**Proteome of cultured mouse cells after three hours of corticosterone or vehicle at two times in a circadian time course**

Cultured mouse cells were treated for three hours with corticosterone or with DMSO vehicle. Treatment started either 31 or 43 hours into a time course, twelve hours apart. Corticosterone is the principal rodent glucocorticoid and signals through the glucocorticoid receptor. Daily glucocorticoid surges help align cellular circadian clocks with the day–night cycle. The study finds that, contrary to the usual view of the receptor as a transcription factor, much of its effect on gene expression is post-transcriptional. Rapid Per1 induction comes from increased RNA processing rather than new transcription, and the receptor's nuclear translocation is not required for clock synchronisation.

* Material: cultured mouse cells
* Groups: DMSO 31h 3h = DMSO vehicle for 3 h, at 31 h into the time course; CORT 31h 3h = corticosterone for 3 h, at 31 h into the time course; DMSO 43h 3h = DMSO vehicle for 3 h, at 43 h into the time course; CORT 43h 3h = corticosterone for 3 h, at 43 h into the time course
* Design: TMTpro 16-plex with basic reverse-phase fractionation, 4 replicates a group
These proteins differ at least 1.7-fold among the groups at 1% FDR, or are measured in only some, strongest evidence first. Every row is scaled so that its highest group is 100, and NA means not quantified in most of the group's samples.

* DNA topoisomerase 2-alpha (Top2a)	DMSO 31h 3h = 93, CORT 31h 3h = 100, DMSO 43h 3h = 27, CORT 43h 3h = 27
* Anillin (Anln)	DMSO 31h 3h = 100, CORT 31h 3h = 97, DMSO 43h 3h = 35, CORT 43h 3h = 34
* Targeting protein for Xklp2 (Tpx2)	DMSO 31h 3h = 96, CORT 31h 3h = 100, DMSO 43h 3h = 30, CORT 43h 3h = 29
* E3 ubiquitin-protein ligase UHRF1 (Uhrf1)	DMSO 31h 3h = 89, CORT 31h 3h = 100, DMSO 43h 3h = 26, CORT 43h 3h = 25
* A disintegrin and metalloproteinase with thrombospondin motifs 1 (Adamts1)	DMSO 31h 3h = 31, CORT 31h 3h = 100, DMSO 43h 3h = 30, CORT 43h 3h = 85
* Kinesin-like protein KIF20A (Kif20a)	DMSO 31h 3h = 92, CORT 31h 3h = 100, DMSO 43h 3h = 25, CORT 43h 3h = 26
* Proliferation marker protein Ki-67 (Mki67)	DMSO 31h 3h = 99, CORT 31h 3h = 100, DMSO 43h 3h = 39, CORT 43h 3h = 37
* Serine protease inhibitor A3N (Serpina3n)	DMSO 31h 3h = 59, CORT 31h 3h = 100, DMSO 43h 3h = 39, CORT 43h 3h = 75
* Bifunctional methylenetetrahydrofolate dehydrogenase/cyclohydrolase, mitochondrial (Mthfd2)	DMSO 31h 3h = 88, CORT 31h 3h = 100, DMSO 43h 3h = 40, CORT 43h 3h = 40
* Cyclin-dependent kinases regulatory subunit 2 (Cks2)	DMSO 31h 3h = 91, CORT 31h 3h = 100, DMSO 43h 3h = 42, CORT 43h 3h = 38
* Angiotensin-converting enzyme 2 (Ace2)	DMSO 31h 3h = 41, CORT 31h 3h = 43, DMSO 43h 3h = 98, CORT 43h 3h = 100
* Flavin-containing monooxygenase 3 (Fmo3)	DMSO 31h 3h = 49, CORT 31h 3h = 50, DMSO 43h 3h = 97, CORT 43h 3h = 100
* Prostaglandin G/H synthase 2 (Ptgs2)	DMSO 31h 3h = 100, CORT 31h 3h = 99, DMSO 43h 3h = 49, CORT 43h 3h = 51
* Condensin complex subunit 1 (Ncapd2)	DMSO 31h 3h = 97, CORT 31h 3h = 100, DMSO 43h 3h = 50, CORT 43h 3h = 49
* Cyclin-dependent kinase 1 (Cdk1)	DMSO 31h 3h = 97, CORT 31h 3h = 100, DMSO 43h 3h = 47, CORT 43h 3h = 45
* Importin subunit alpha-1 (Kpna2)	DMSO 31h 3h = 100, CORT 31h 3h = 99, DMSO 43h 3h = 56, CORT 43h 3h = 53
* Transferrin receptor protein 1 (Tfrc)	DMSO 31h 3h = 96, CORT 31h 3h = 100, DMSO 43h 3h = 40, CORT 43h 3h = 41
* CD44 antigen (Cd44)	DMSO 31h 3h = 99, CORT 31h 3h = 100, DMSO 43h 3h = 56, CORT 43h 3h = 53
* Interferon-activable protein 205-A (Ifi205a)	DMSO 31h 3h = 51, CORT 31h 3h = 57, DMSO 43h 3h = 91, CORT 43h 3h = 100
* Structural maintenance of chromosomes protein 2 (Smc2)	DMSO 31h 3h = 98, CORT 31h 3h = 100, DMSO 43h 3h = 61, CORT 43h 3h = 55
* Pro-cathepsin H (Ctsh)	DMSO 31h 3h = 53, CORT 31h 3h = 56, DMSO 43h 3h = 100, CORT 43h 3h = 96
* Versican core protein (Vcan)	DMSO 31h 3h = 93, CORT 31h 3h = 100, DMSO 43h 3h = 54, CORT 43h 3h = 48
* Collagen alpha-1(I) chain (Col1a1)	DMSO 31h 3h = 100, CORT 31h 3h = 97, DMSO 43h 3h = 57, CORT 43h 3h = 51
* Carbonic anhydrase 9 (Ca9)	DMSO 31h 3h = 52, CORT 31h 3h = 51, DMSO 43h 3h = 100, CORT 43h 3h = 95
* DNA ligase 1 (Lig1)	DMSO 31h 3h = 100, CORT 31h 3h = 96, DMSO 43h 3h = 53, CORT 43h 3h = 50
* Mesenteric estrogen-dependent adipogenesis protein (Medag)	DMSO 31h 3h = 87, CORT 31h 3h = 100, DMSO 43h 3h = 51, CORT 43h 3h = 52
* Collagen alpha-1(III) chain (Col3a1)	DMSO 31h 3h = 100, CORT 31h 3h = 97, DMSO 43h 3h = 60, CORT 43h 3h = 52
* Hyaluronan synthase 1 (Has1)	DMSO 31h 3h = 97, CORT 31h 3h = 100, DMSO 43h 3h = 50, CORT 43h 3h = 47
* Plasma alpha-L-fucosidase (Fuca2)	DMSO 31h 3h = 57, CORT 31h 3h = 56, DMSO 43h 3h = 100, CORT 43h 3h = 89
* DNA primase large subunit (Prim2)	DMSO 31h 3h = 98, CORT 31h 3h = 100, DMSO 43h 3h = 56, CORT 43h 3h = 52
* DNA polymerase alpha subunit B (Pola2)	DMSO 31h 3h = 100, CORT 31h 3h = 96, DMSO 43h 3h = 55, CORT 43h 3h = 52
* G2/mitotic-specific cyclin-B1 (Ccnb1)	DMSO 31h 3h = 100, CORT 31h 3h = 99, DMSO 43h 3h = 42, CORT 43h 3h = 44
* TSC22 domain family protein 3 (Tsc22d3)	DMSO 31h 3h = 49, CORT 31h 3h = 91, DMSO 43h 3h = 54, CORT 43h 3h = 100
* Transgelin (Tagln)	DMSO 31h 3h = 100, CORT 31h 3h = 97, DMSO 43h 3h = 43, CORT 43h 3h = 43
* Cytoskeleton-associated protein 2 (Ckap2)	DMSO 31h 3h = 100, CORT 31h 3h = 77, DMSO 43h 3h = 48, CORT 43h 3h = 38
* DNA polymerase alpha catalytic subunit (Pola1)	DMSO 31h 3h = 100, CORT 31h 3h = 96, DMSO 43h 3h = 63, CORT 43h 3h = 57
* Lymphokine-activated killer T-cell-originated protein kinase (Pbk)	DMSO 31h 3h = 100, CORT 31h 3h = 98, DMSO 43h 3h = 54, CORT 43h 3h = 55
* Rho-related GTP-binding protein RhoB (Rhob)	DMSO 31h 3h = 54, CORT 31h 3h = 100, DMSO 43h 3h = 53, CORT 43h 3h = 89
* Procollagen C-endopeptidase enhancer 1 (Pcolce)	DMSO 31h 3h = 100, CORT 31h 3h = 100, DMSO 43h 3h = 62, CORT 43h 3h = 56
* Kinesin-like protein KIFC1 (Kifc1)	DMSO 31h 3h = 100, CORT 31h 3h = 93, DMSO 43h 3h = 55, CORT 43h 3h = 59
* Tissue alpha-L-fucosidase (Fuca1)	DMSO 31h 3h = 52, CORT 31h 3h = 54, DMSO 43h 3h = 100, CORT 43h 3h = 87
* Myosin regulatory light polypeptide 9 (Myl9)	DMSO 31h 3h = 100, CORT 31h 3h = 81, DMSO 43h 3h = 56, CORT 43h 3h = 54
* Smoothelin (Smtn)	DMSO 31h 3h = 100, CORT 31h 3h = 80, DMSO 43h 3h = 61, CORT 43h 3h = 56
* CCN family member 2 (Ccn2)	DMSO 31h 3h = 67, CORT 31h 3h = 100, DMSO 43h 3h = 57, CORT 43h 3h = 78
* Transforming growth factor beta-1-induced transcript 1 protein (Tgfb1i1)	DMSO 31h 3h = 92, CORT 31h 3h = 100, DMSO 43h 3h = 50, CORT 43h 3h = 50
* High mobility group protein HMG-I/HMG-Y (Hmga1)	DMSO 31h 3h = 100, CORT 31h 3h = 100, DMSO 43h 3h = 67, CORT 43h 3h = 57
* Glypican-1 (Gpc1)	DMSO 31h 3h = 100, CORT 31h 3h = 82, DMSO 43h 3h = 56, CORT 43h 3h = 58
* Beta-glucuronidase (Gusb)	DMSO 31h 3h = 53, CORT 31h 3h = 63, DMSO 43h 3h = 100, CORT 43h 3h = 98
* Interferon-gamma-inducible GTPase 10 (Gm12250)	DMSO 31h 3h = 60, CORT 31h 3h = 55, DMSO 43h 3h = 100, CORT 43h 3h = 93
* Ubiquitin-like protein NEDD8 (Nedd8)	DMSO 31h 3h = 48, CORT 31h 3h = 59, DMSO 43h 3h = 69, CORT 43h 3h = 100
* Calponin-1 (Cnn1)	DMSO 31h 3h = 100, CORT 31h 3h = 80, DMSO 43h 3h = 58, CORT 43h 3h = 57
* AP-5 complex subunit mu-1 (Ap5m1)	DMSO 31h 3h = 45, CORT 31h 3h = 84, DMSO 43h 3h = 100, CORT 43h 3h = 91
* Histone acetyltransferase KAT6B (Kat6b)	DMSO 31h 3h = 57, CORT 31h 3h = 60, DMSO 43h 3h = 96, CORT 43h 3h = 100

Adamts1 and Serpina3n, both classic glucocorticoid-induced genes, are higher with corticosterone at both start times. Most other variation separates the two time points: cell-cycle and DNA-replication proteins (Top2a, Tpx2, Mki67, Cdk1, Lig1) are higher at 31 h, and Ca9, Ace2 and Fmo3 are higher at 43 h. This pattern is consistent with reduced proliferation as the culture ages rather than an effect of the hormone.